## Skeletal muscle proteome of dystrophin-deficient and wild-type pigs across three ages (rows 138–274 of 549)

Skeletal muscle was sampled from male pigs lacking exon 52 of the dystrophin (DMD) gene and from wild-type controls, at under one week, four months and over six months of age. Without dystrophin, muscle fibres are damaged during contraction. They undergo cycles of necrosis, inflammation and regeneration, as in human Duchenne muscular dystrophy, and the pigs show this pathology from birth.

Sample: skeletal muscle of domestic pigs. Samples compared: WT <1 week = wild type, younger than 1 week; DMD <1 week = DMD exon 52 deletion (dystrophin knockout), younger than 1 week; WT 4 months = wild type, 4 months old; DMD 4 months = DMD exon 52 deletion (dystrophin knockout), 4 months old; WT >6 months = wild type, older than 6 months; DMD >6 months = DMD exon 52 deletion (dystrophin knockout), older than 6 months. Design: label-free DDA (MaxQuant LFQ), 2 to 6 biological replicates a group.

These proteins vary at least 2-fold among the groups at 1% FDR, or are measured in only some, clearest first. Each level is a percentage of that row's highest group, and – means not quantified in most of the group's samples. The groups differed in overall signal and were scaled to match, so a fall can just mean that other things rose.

rho GDP-dissociation inhibitor 1 isoform X2 (XP_020921798.1): WT <1 week = 57, DMD <1 week = 100, WT 4 months = 37, DMD 4 months = 61, WT >6 months = 23, DMD >6 months = 77; reticulon-2 (NP_001123432.1): WT <1 week = 32, DMD <1 week = 22, WT 4 months = 93, DMD 4 months = 87, WT >6 months = 100, DMD >6 months = 66; T-complex protein 1 subunit beta (NP_001163991.1): WT <1 week = 80, DMD <1 week = 100, WT 4 months = 29, DMD 4 months = 55, WT >6 months = 17, DMD >6 months = 38; microtubule-associated protein 4 isoform X1 (XP_020926226.1): WT <1 week = 100, DMD <1 week = 84, WT 4 months = 31, DMD 4 months = 86, WT >6 months = 17, DMD >6 months = 91; T-complex protein 1 subunit alpha (NP_001230356.1): WT <1 week = 87, DMD <1 week = 100, WT 4 months = 33, DMD 4 months = 63, WT >6 months = 16, DMD >6 months = 39; Thioredoxin (TXN): WT <1 week = 23, DMD <1 week = 58, WT 4 months = 26, DMD 4 months = 77, WT >6 months = 32, DMD >6 months = 100; transaldolase (NP_001231864.1): WT <1 week = 30, DMD <1 week = 100, WT 4 months = 13, DMD 4 months = 14, WT >6 months = 15, DMD >6 months = 23; aspartyl/asparaginyl beta-hydroxylase isoform X1 (XP_020944974.1): WT <1 week = 25, DMD <1 week = 16, WT 4 months = 78, DMD 4 months = 58, WT >6 months = 100, DMD >6 months = 70; periostin isoform 1 precursor (NP_001193276.1): WT <1 week = 31, DMD <1 week = 100, WT 4 months = 6, DMD 4 months = 18, WT >6 months = –, DMD >6 months = 48; annexin A7 isoform X2 (XP_001927837.1): WT <1 week = 24, DMD <1 week = 40, WT 4 months = 76, DMD 4 months = 85, WT >6 months = 82, DMD >6 months = 100; acylphosphatase-2 isoform X1 (XP_013848230.2): WT <1 week = 31, DMD <1 week = 12, WT 4 months = 55, DMD 4 months = 43, WT >6 months = 100, DMD >6 months = 55; 40S ribosomal protein S7 (XP_005662840.1): WT <1 week = 74, DMD <1 week = 100, WT 4 months = 27, DMD 4 months = 36, WT >6 months = 22, DMD >6 months = 31; lysine--tRNA ligase isoform X2 (XP_003126904.2): WT <1 week = 100, DMD <1 week = 84, WT 4 months = –, DMD 4 months = 31, WT >6 months = –, DMD >6 months = 13.
SH3 domain-binding glutamic acid-rich protein (NP_001231165.1): WT <1 week = 36, DMD <1 week = 22, WT 4 months = 91, DMD 4 months = 64, WT >6 months = 100, DMD >6 months = 72; ras GTPase-activating-like protein IQGAP1 (XP_020954569.1): WT <1 week = 11, DMD <1 week = 100, WT 4 months = –, DMD 4 months = 9, WT >6 months = –, DMD >6 months = –; Tubulin beta chain (TUBB): WT <1 week = 63, DMD <1 week = 100, WT 4 months = 28, DMD 4 months = 54, WT >6 months = 19, DMD >6 months = 55; 3-ketoacyl-CoA thiolase, mitochondrial (NP_001161110.1): WT <1 week = 100, DMD <1 week = 37, WT 4 months = 13, DMD 4 months = 15, WT >6 months = 23, DMD >6 months = 17; transgelin-2 (XP_020945244.1): WT <1 week = 55, DMD <1 week = 100, WT 4 months = 11, DMD 4 months = 38, WT >6 months = –, DMD >6 months = 63; perilipin-4 isoform X3 (XP_020939716.1): WT <1 week = 63, DMD <1 week = 20, WT 4 months = 70, DMD 4 months = 51, WT >6 months = 100, DMD >6 months = 75; telethonin (NP_001139226.1): WT <1 week = 21, DMD <1 week = 22, WT 4 months = 52, DMD 4 months = 55, WT >6 months = 100, DMD >6 months = 79; heat shock protein HSP 90-beta isoform X1 (XP_005666120.1): WT <1 week = 77, DMD <1 week = 100, WT 4 months = 31, DMD 4 months = 49, WT >6 months = 28, DMD >6 months = 41; acyl-coenzyme A thioesterase 1-like (XP_020955153.1): WT <1 week = 100, DMD <1 week = 50, WT 4 months = 42, DMD 4 months = 35, WT >6 months = 21, DMD >6 months = 25; ADP-ribose glycohydrolase MACROD1 (NP_001191699.1): WT <1 week = 37, DMD <1 week = 22, WT 4 months = 86, DMD 4 months = 53, WT >6 months = 100, DMD >6 months = 59; elongation factor Tu, mitochondrial (XP_003124563.3): WT <1 week = 100, DMD <1 week = 68, WT 4 months = 39, DMD 4 months = 47, WT >6 months = 13, DMD >6 months = 35; tubulin beta-6 chain (XP_020951690.1): WT <1 week = 11, DMD <1 week = 100, WT 4 months = –, DMD 4 months = 32, WT >6 months = –, DMD >6 months = 18; T-complex protein 1 subunit epsilon isoform X1 (XP_020932224.1): WT <1 week = 95, DMD <1 week = 100, WT 4 months = 24, DMD 4 months = 49, WT >6 months = –, DMD >6 months = 24.
carboxymethylenebutenolidase homolog isoform X1 (XP_020932218.1): WT <1 week = 18, DMD <1 week = 10, WT 4 months = 66, DMD 4 months = 40, WT >6 months = 100, DMD >6 months = 59; glutathione S-transferase P-like isoform X3 (XP_020938403.1): WT <1 week = 24, DMD <1 week = 37, WT 4 months = 48, DMD 4 months = 79, WT >6 months = 78, DMD >6 months = 100; short/branched chain specific acyl-CoA dehydrogenase, mitochondrial (XP_001926332.2): WT <1 week = 100, DMD <1 week = 35, WT 4 months = 22, DMD 4 months = 17, WT >6 months = 9, DMD >6 months = 18; Haptoglobin (HP): WT <1 week = 14, DMD <1 week = 15, WT 4 months = 4, DMD 4 months = 25, WT >6 months = –, DMD >6 months = 100; eukaryotic translation initiation factor 3 subunit A (XP_001928377.1): WT <1 week = 82, DMD <1 week = 100, WT 4 months = –, DMD 4 months = 20, WT >6 months = –, DMD >6 months = –; T-complex protein 1 subunit zeta (XP_005662075.1): WT <1 week = 86, DMD <1 week = 100, WT 4 months = 33, DMD 4 months = 56, WT >6 months = 21, DMD >6 months = 50; Moesin (MSN): WT <1 week = 52, DMD <1 week = 100, WT 4 months = 19, DMD 4 months = 60, WT >6 months = –, DMD >6 months = 59; nidogen-2 isoform X1 (XP_020957573.1): WT <1 week = 57, DMD <1 week = 100, WT 4 months = –, DMD 4 months = –, WT >6 months = –, DMD >6 months = 13; 60S acidic ribosomal protein P2 (NP_001231795.1): WT <1 week = 68, DMD <1 week = 100, WT 4 months = 36, DMD 4 months = 40, WT >6 months = 22, DMD >6 months = 48; Elongation factor 1-beta (EEF1B): WT <1 week = 83, DMD <1 week = 100, WT 4 months = 32, DMD 4 months = 38, WT >6 months = 21, DMD >6 months = 30; histone-lysine N-methyltransferase SMYD1 isoform X1 (XP_020941276.1): WT <1 week = 38, DMD <1 week = 23, WT 4 months = 73, DMD 4 months = 74, WT >6 months = 100, DMD >6 months = 72; ATP-dependent RNA helicase DDX1 (XP_020943481.1): WT <1 week = 57, DMD <1 week = 100, WT 4 months = –, DMD 4 months = 36, WT >6 months = 15, DMD >6 months = 17; catechol O-methyltransferase isoform X1 (XP_005670994.1): WT <1 week = 91, DMD <1 week = 100, WT 4 months = –, DMD 4 months = 93, WT >6 months = 16, DMD >6 months = 87.
F-actin-capping protein subunit alpha-2 (NP_001090924.1): WT <1 week = 32, DMD <1 week = 27, WT 4 months = 89, DMD 4 months = 59, WT >6 months = 100, DMD >6 months = 65; 60S ribosomal protein L30 isoform X1 (XP_020944244.1): WT <1 week = 60, DMD <1 week = 100, WT 4 months = 21, DMD 4 months = 32, WT >6 months = –, DMD >6 months = 38; histone H2B type 1-J (XP_020955502.1): WT <1 week = 98, DMD <1 week = 100, WT 4 months = 33, DMD 4 months = 48, WT >6 months = 20, DMD >6 months = 45; Transferrin receptor protein 1 (TFRC): WT <1 week = 100, DMD <1 week = 12, WT 4 months = –, DMD 4 months = –, WT >6 months = –, DMD >6 months = –; four and a half LIM domains protein 1 (NP_999540.1): WT <1 week = 28, DMD <1 week = 17, WT 4 months = 39, DMD 4 months = 77, WT >6 months = 57, DMD >6 months = 100; cathepsin D precursor (NP_001032810.1): WT <1 week = 16, DMD <1 week = 100, WT 4 months = –, DMD 4 months = 38, WT >6 months = –, DMD >6 months = 50; T-complex protein 1 subunit eta (NP_001163993.1): WT <1 week = 79, DMD <1 week = 100, WT 4 months = –, DMD 4 months = 33, WT >6 months = 17, DMD >6 months = 23; T-complex protein 1 subunit gamma (NP_001231109.1): WT <1 week = 77, DMD <1 week = 100, WT 4 months = 16, DMD 4 months = 55, WT >6 months = –, DMD >6 months = 34; protein-cysteine N-palmitoyltransferase HHAT-like protein isoform X3 (XP_020927370.1): WT <1 week = 21, DMD <1 week = 19, WT 4 months = 100, DMD 4 months = 52, WT >6 months = 71, DMD >6 months = 39; PDZ and LIM domain protein 5 isoform X10 (XP_020957416.1): WT <1 week = 43, DMD <1 week = 22, WT 4 months = 81, DMD 4 months = 81, WT >6 months = 100, DMD >6 months = 89; junctophilin-2 (XP_020933179.1): WT <1 week = 40, DMD <1 week = 22, WT 4 months = 83, DMD 4 months = 67, WT >6 months = 100, DMD >6 months = 49; carnosine synthase 1 isoform X2 (XP_020938417.1): WT <1 week = 34, DMD <1 week = 18, WT 4 months = 100, DMD 4 months = 49, WT >6 months = 97, DMD >6 months = 61; triadin isoform X2 (XP_020944390.1): WT <1 week = 23, DMD <1 week = 13, WT 4 months = 100, DMD 4 months = 37, WT >6 months = 83, DMD >6 months = 41.
Albumin (ALB): WT <1 week = 24, DMD <1 week = 15, WT 4 months = 34, DMD 4 months = 60, WT >6 months = 38, DMD >6 months = 100; plastin-2 (XP_005668474.1): WT <1 week = 7, DMD <1 week = 100, WT 4 months = –, DMD 4 months = 17, WT >6 months = –, DMD >6 months = 28; tubulin alpha-1A chain (NP_001302639.1): WT <1 week = 47, DMD <1 week = 100, WT 4 months = 26, DMD 4 months = 62, WT >6 months = 30, DMD >6 months = 60; very-long-chain enoyl-CoA reductase isoform X2 (XP_020939350.1): WT <1 week = 28, DMD <1 week = 20, WT 4 months = 73, DMD 4 months = 56, WT >6 months = 100, DMD >6 months = 55; heterogeneous nuclear ribonucleoprotein A1 isoform X2 (XP_005663912.1): WT <1 week = 68, DMD <1 week = 100, WT 4 months = 21, DMD 4 months = 20, WT >6 months = –, DMD >6 months = 21; Annexin A2 (ANXA2): WT <1 week = 27, DMD <1 week = 93, WT 4 months = 19, DMD 4 months = 79, WT >6 months = 22, DMD >6 months = 100; ryanodine receptor 1 (NP_001001534.1): WT <1 week = 35, DMD <1 week = 19, WT 4 months = 94, DMD 4 months = 77, WT >6 months = 100, DMD >6 months = 56; F-actin-capping protein subunit beta isoform X2 (XP_005656086.1): WT <1 week = 31, DMD <1 week = 29, WT 4 months = 91, DMD 4 months = 57, WT >6 months = 100, DMD >6 months = 64; carnitine O-palmitoyltransferase 1, muscle isoform isoform X1 (XP_020946854.1): WT <1 week = 100, DMD <1 week = 32, WT 4 months = –, DMD 4 months = 17, WT >6 months = –, DMD >6 months = –; myosin light chain kinase 2, skeletal/cardiac muscle (XP_013840673.2): WT <1 week = 41, DMD <1 week = 17, WT 4 months = 100, DMD 4 months = 79, WT >6 months = 99, DMD >6 months = 81; laminin subunit gamma-1 precursor (NP_001258644.1): WT <1 week = 65, DMD <1 week = 100, WT 4 months = 34, DMD 4 months = 22, WT >6 months = 19, DMD >6 months = 15; phosphatidylethanolamine-binding protein 1 isoform X1 (XP_003132938.1): WT <1 week = 34, DMD <1 week = 25, WT 4 months = 65, DMD 4 months = 45, WT >6 months = 100, DMD >6 months = 63; atypical kinase COQ8A, mitochondrial (XP_020920078.1): WT <1 week = 100, DMD <1 week = 39, WT 4 months = 28, DMD 4 months = 17, WT >6 months = 24, DMD >6 months = 13.
carboxymethylenebutenolidase homolog (NP_001231279.1): WT <1 week = 18, DMD <1 week = –, WT 4 months = 52, DMD 4 months = 42, WT >6 months = 100, DMD >6 months = 55; NADH-cytochrome b5 reductase 3-like (XP_003126030.2): WT <1 week = 17, DMD <1 week = 34, WT 4 months = –, DMD 4 months = 76, WT >6 months = –, DMD >6 months = 100; Long-chain specific acyl-CoA dehydrogenase, mitochondrial (ACADL): WT <1 week = 100, DMD <1 week = 63, WT 4 months = 30, DMD 4 months = 53, WT >6 months = 20, DMD >6 months = 24; LIM domain-binding protein 3 (XP_005657482.2): WT <1 week = 38, DMD <1 week = 22, WT 4 months = 95, DMD 4 months = 70, WT >6 months = 100, DMD >6 months = 78; tubulin alpha-8 chain (XP_003126645.3): WT <1 week = 41, DMD <1 week = 23, WT 4 months = 85, DMD 4 months = 65, WT >6 months = 100, DMD >6 months = 89; bisphosphoglycerate mutase (XP_020934835.1): WT <1 week = 13, DMD <1 week = –, WT 4 months = 56, DMD 4 months = 28, WT >6 months = 100, DMD >6 months = 28; ubiquitin carboxyl-terminal hydrolase 5 isoform X3 (XP_001925819.3): WT <1 week = 79, DMD <1 week = 100, WT 4 months = –, DMD 4 months = 69, WT >6 months = –, DMD >6 months = 25; Eukaryotic translation initiation factor 2 subunit 3 (EIF2S3): WT <1 week = 70, DMD <1 week = 100, WT 4 months = 36, DMD 4 months = 52, WT >6 months = 19, DMD >6 months = 34; T-complex protein 1 subunit delta (XP_003125148.1): WT <1 week = 79, DMD <1 week = 100, WT 4 months = –, DMD 4 months = 63, WT >6 months = –, DMD >6 months = 17; elongation factor 1-alpha 2 (XP_020933437.1): WT <1 week = 82, DMD <1 week = 31, WT 4 months = 97, DMD 4 months = 100, WT >6 months = 87, DMD >6 months = 80; bleomycin hydrolase (XP_020923182.1): WT <1 week = 25, DMD <1 week = 25, WT 4 months = 56, DMD 4 months = 52, WT >6 months = 100, DMD >6 months = 68; Aminoacylase-1 (ACY1): WT <1 week = 58, DMD <1 week = 28, WT 4 months = 78, DMD 4 months = 91, WT >6 months = 75, DMD >6 months = 100; nuclease-sensitive element-binding protein 1 (XP_020952581.1): WT <1 week = 83, DMD <1 week = 100, WT 4 months = 35, DMD 4 months = 36, WT >6 months = 21, DMD >6 months = 50.
40S ribosomal protein S4, X isoform (NP_001191212.1): WT <1 week = 88, DMD <1 week = 100, WT 4 months = 37, DMD 4 months = 48, WT >6 months = 18, DMD >6 months = 32; Small ribosomal subunit protein uS13 (RPS18): WT <1 week = 91, DMD <1 week = 100, WT 4 months = 47, DMD 4 months = 47, WT >6 months = 18, DMD >6 months = 42; neural cell adhesion molecule 1 isoform X1 (XP_020918452.1): WT <1 week = 19, DMD <1 week = 100, WT 4 months = –, DMD 4 months = –, WT >6 months = –, DMD >6 months = –; 60 kDa heat shock protein, mitochondrial (NP_001241645.1): WT <1 week = 100, DMD <1 week = 77, WT 4 months = 42, DMD 4 months = 49, WT >6 months = 32, DMD >6 months = 32; EH domain-containing protein 1 (XP_020938530.1): WT <1 week = 77, DMD <1 week = 100, WT 4 months = 44, DMD 4 months = 88, WT >6 months = 25, DMD >6 months = 68; Calpain-3 (CAPN3): WT <1 week = 38, DMD <1 week = 19, WT 4 months = 100, DMD 4 months = 83, WT >6 months = 80, DMD >6 months = 74; nebulin-related-anchoring protein isoform X2 (XP_020927849.1): WT <1 week = 39, DMD <1 week = 100, WT 4 months = –, DMD 4 months = 15, WT >6 months = –, DMD >6 months = 12; protein CutA isoform X2 (XP_003356657.1): WT <1 week = 31, DMD <1 week = 27, WT 4 months = 67, DMD 4 months = 49, WT >6 months = 100, DMD >6 months = 68; poly(rC)-binding protein 2 isoform X3 (XP_005652579.1): WT <1 week = 51, DMD <1 week = 100, WT 4 months = 24, DMD 4 months = 30, WT >6 months = –, DMD >6 months = 32; Thymosin beta-4 (TMSB4): WT <1 week = 52, DMD <1 week = 100, WT 4 months = 31, DMD 4 months = 67, WT >6 months = 28, DMD >6 months = 85; adenylosuccinate lyase (NP_001124205.1): WT <1 week = 48, DMD <1 week = 23, WT 4 months = 100, DMD 4 months = 57, WT >6 months = 77, DMD >6 months = 61; cysteine and glycine-rich protein 3 (NP_001165839.1): WT <1 week = 47, DMD <1 week = 100, WT 4 months = –, DMD 4 months = 48, WT >6 months = 13, DMD >6 months = 65; ADP-ribosylation factor 1 isoform X3 (XP_020932909.1): WT <1 week = 70, DMD <1 week = 100, WT 4 months = 25, DMD 4 months = 60, WT >6 months = 26, DMD >6 months = 59.
stress-induced-phosphoprotein 1 (XP_003353842.1): WT <1 week = 96, DMD <1 week = 100, WT 4 months = 36, DMD 4 months = 63, WT >6 months = 31, DMD >6 months = 45; glycerol-3-phosphate dehydrogenase, mitochondrial isoform X3 (XP_020931439.1): WT <1 week = 26, DMD <1 week = 24, WT 4 months = 100, DMD 4 months = 72, WT >6 months = 66, DMD >6 months = 63; creatine kinase S-type, mitochondrial isoform X1 (XP_020937947.1): WT <1 week = 84, DMD <1 week = 27, WT 4 months = 61, DMD 4 months = 41, WT >6 months = 100, DMD >6 months = 35; serine/threonine-protein phosphatase 2B catalytic subunit alpha isoform isoform X4 (XP_020956132.1): WT <1 week = 43, DMD <1 week = 31, WT 4 months = 100, DMD 4 months = 87, WT >6 months = 80, DMD >6 months = 61; protein arginine N-methyltransferase 1 isoform X2 (XP_003356047.1): WT <1 week = 55, DMD <1 week = 100, WT 4 months = –, DMD 4 months = 17, WT >6 months = –, DMD >6 months = 27; Prophenin-2 (P51525): WT <1 week = 10, DMD <1 week = 100, WT 4 months = –, DMD 4 months = –, WT >6 months = –, DMD >6 months = –; asporin isoform X1 (XP_005662305.1): WT <1 week = 24, DMD <1 week = 47, WT 4 months = 20, DMD 4 months = 44, WT >6 months = 12, DMD >6 months = 100; adenylyl cyclase-associated protein 2 (XP_020955873.1): WT <1 week = 58, DMD <1 week = 31, WT 4 months = 64, DMD 4 months = 83, WT >6 months = 69, DMD >6 months = 100; kelch-like protein 31 (XP_001929666.1): WT <1 week = 100, DMD <1 week = 67, WT 4 months = –, DMD 4 months = 14, WT >6 months = –, DMD >6 months = 13; annexin A5 (XP_003129266.2): WT <1 week = 46, DMD <1 week = 92, WT 4 months = 29, DMD 4 months = 77, WT >6 months = 26, DMD >6 months = 100; myozenin-2 (NP_001038058.1): WT <1 week = 81, DMD <1 week = 100, WT 4 months = 16, DMD 4 months = 57, WT >6 months = 14, DMD >6 months = 36; leiomodin-2 (XP_003134774.1): WT <1 week = 50, DMD <1 week = 100, WT 4 months = –, DMD 4 months = 31, WT >6 months = –, DMD >6 months = 21; peptidyl-prolyl cis-trans isomerase B (XP_020949539.1): WT <1 week = 41, DMD <1 week = 100, WT 4 months = –, DMD 4 months = 25, WT >6 months = –, DMD >6 months = 41.
mth938 domain-containing protein (XP_005667226.2): WT <1 week = 43, DMD <1 week = 21, WT 4 months = 73, DMD 4 months = 54, WT >6 months = 100, DMD >6 months = 65; trifunctional enzyme subunit beta, mitochondrial (NP_001335901.1): WT <1 week = 100, DMD <1 week = 44, WT 4 months = 43, DMD 4 months = 40, WT >6 months = 24, DMD >6 months = 33; dehydrogenase/reductase SDR family member 7C isoform X2 (XP_005669292.1): WT <1 week = 38, DMD <1 week = 26, WT 4 months = 81, DMD 4 months = 57, WT >6 months = 100, DMD >6 months = 42; guanine nucleotide-binding protein G(I)/G(S)/G(T) subunit beta-1 (XP_020953154.1): WT <1 week = 48, DMD <1 week = 100, WT 4 months = 32, DMD 4 months = 45, WT >6 months = 26, DMD >6 months = 62; myosin-binding protein H isoform X1 (XP_005653783.1): WT <1 week = 26, DMD <1 week = 28, WT 4 months = 75, DMD 4 months = 24, WT >6 months = 100, DMD >6 months = 19; junctional sarcoplasmic reticulum protein 1 (XP_020939854.1): WT <1 week = 53, DMD <1 week = 35, WT 4 months = 99, DMD 4 months = 82, WT >6 months = 100, DMD >6 months = 78; Calpain-1 catalytic subunit (CAPN1): WT <1 week = 36, DMD <1 week = 39, WT 4 months = 31, DMD 4 months = 78, WT >6 months = 28, DMD >6 months = 100; heterogeneous nuclear ribonucleoproteins C1/C2 isoform 1 (NP_001230622.1): WT <1 week = 46, DMD <1 week = 100, WT 4 months = –, DMD 4 months = –, WT >6 months = –, DMD >6 months = 23; 40S ribosomal protein S3a (NP_001131091.1): WT <1 week = 83, DMD <1 week = 100, WT 4 months = 39, DMD 4 months = 46, WT >6 months = 27, DMD >6 months = 35; malectin (XP_001928729.1): WT <1 week = 21, DMD <1 week = 22, WT 4 months = 65, DMD 4 months = 60, WT >6 months = 100, DMD >6 months = 47; peroxiredoxin-1 (XP_020952403.1): WT <1 week = 66, DMD <1 week = 100, WT 4 months = 40, DMD 4 months = 74, WT >6 months = 31, DMD >6 months = 93; 14-3-3 protein theta (XP_020943521.1): WT <1 week = 58, DMD <1 week = 100, WT 4 months = –, DMD 4 months = 36, WT >6 months = –, DMD >6 months = 44; leucine-rich PPR motif-containing protein, mitochondrial (XP_003125231.4): WT <1 week = 100, DMD <1 week = 62, WT 4 months = –, DMD 4 months = 12, WT >6 months = –, DMD >6 months = 80.
Fatty acid-binding protein, heart (FABP3): WT <1 week = 100, DMD <1 week = 37, WT 4 months = 31, DMD 4 months = 28, WT >6 months = 23, DMD >6 months = 36; kynurenine--oxoglutarate transaminase 3 isoform X4 (XP_020945990.1): WT <1 week = 45, DMD <1 week = 38, WT 4 months = 100, DMD 4 months = 67, WT >6 months = 92, DMD >6 months = 68; Peroxiredoxin-6 (PRDX6): WT <1 week = 37, DMD <1 week = 47, WT 4 months = 81, DMD 4 months = 75, WT >6 months = 100, DMD >6 months = 94; coatomer subunit alpha isoform X2 (XP_001928742.1): WT <1 week = 25, DMD <1 week = 100, WT 4 months = –, DMD 4 months = –, WT >6 months = –, DMD >6 months = –; synaptophysin-like protein 2 isoform X2 (XP_003125917.1): WT <1 week = 34, DMD <1 week = 26, WT 4 months = 96, DMD 4 months = 67, WT >6 months = 100, DMD >6 months = 53; 60S ribosomal protein L5 (NP_001107756.1): WT <1 week = 86, DMD <1 week = 100, WT 4 months = 31, DMD 4 months = 45, WT >6 months = –, DMD >6 months = 46; 26S protease regulatory subunit 10B (XP_001928782.2): WT <1 week = 79, DMD <1 week = 100, WT 4 months = –, DMD 4 months = 39, WT >6 months = –, DMD >6 months = 24; Troponin C, slow skeletal and cardiac muscles (TNNC1): WT <1 week = 56, DMD <1 week = 16, WT 4 months = 54, DMD 4 months = 100, WT >6 months = 55, DMD >6 months = 64; Trifunctional enzyme subunit alpha, mitochondrial (HADHA): WT <1 week = 100, DMD <1 week = 40, WT 4 months = 42, DMD 4 months = 43, WT >6 months = 36, DMD >6 months = 31; heat shock protein beta-7 (NP_001230317.1): WT <1 week = 44, DMD <1 week = 100, WT 4 months = 19, DMD 4 months = 43, WT >6 months = 17, DMD >6 months = 77; apoptosis-inducing factor 1, mitochondrial isoform X1 (XP_020935134.1): WT <1 week = 100, DMD <1 week = 44, WT 4 months = 36, DMD 4 months = 45, WT >6 months = 22, DMD >6 months = 23; enoyl-CoA delta isomerase 1, mitochondrial (NP_001272902.1): WT <1 week = 100, DMD <1 week = 41, WT 4 months = 52, DMD 4 months = 42, WT >6 months = 24, DMD >6 months = 23; Polypyrimidine tract-binding protein 1 (PTBP1): WT <1 week = 40, DMD <1 week = 100, WT 4 months = –, DMD 4 months = 21, WT >6 months = –, DMD >6 months = –.
calsequestrin-2 (XP_020945654.1): WT <1 week = 66, DMD <1 week = 100, WT 4 months = –, DMD 4 months = 52, WT >6 months = –, DMD >6 months = 41; calumenin isoform X1 (XP_003484071.1): WT <1 week = 52, DMD <1 week = 100, WT 4 months = –, DMD 4 months = 31, WT >6 months = –, DMD >6 months = 46; dual specificity protein phosphatase 3 (XP_003131408.3): WT <1 week = 47, DMD <1 week = 27, WT 4 months = 82, DMD 4 months = 70, WT >6 months = 100, DMD >6 months = 79; Glutamine synthetase (GLUL): WT <1 week = 19, DMD <1 week = 100, WT 4 months = –, DMD 4 months = –, WT >6 months = –, DMD >6 months = –; Small COPII coat GTPase SAR1B (SAR1B): WT <1 week = 43, DMD <1 week = 34, WT 4 months = 97, DMD 4 months = 65, WT >6 months = 100, DMD >6 months = 65; elongation factor 1-gamma (XP_005660855.3): WT <1 week = 95, DMD <1 week = 100, WT 4 months = 47, DMD 4 months = 58, WT >6 months = 33, DMD >6 months = 51; programmed cell death 6-interacting protein isoform X2 (XP_020927281.1): WT <1 week = 59, DMD <1 week = 100, WT 4 months = 32, DMD 4 months = 72, WT >6 months = 37, DMD >6 months = 62.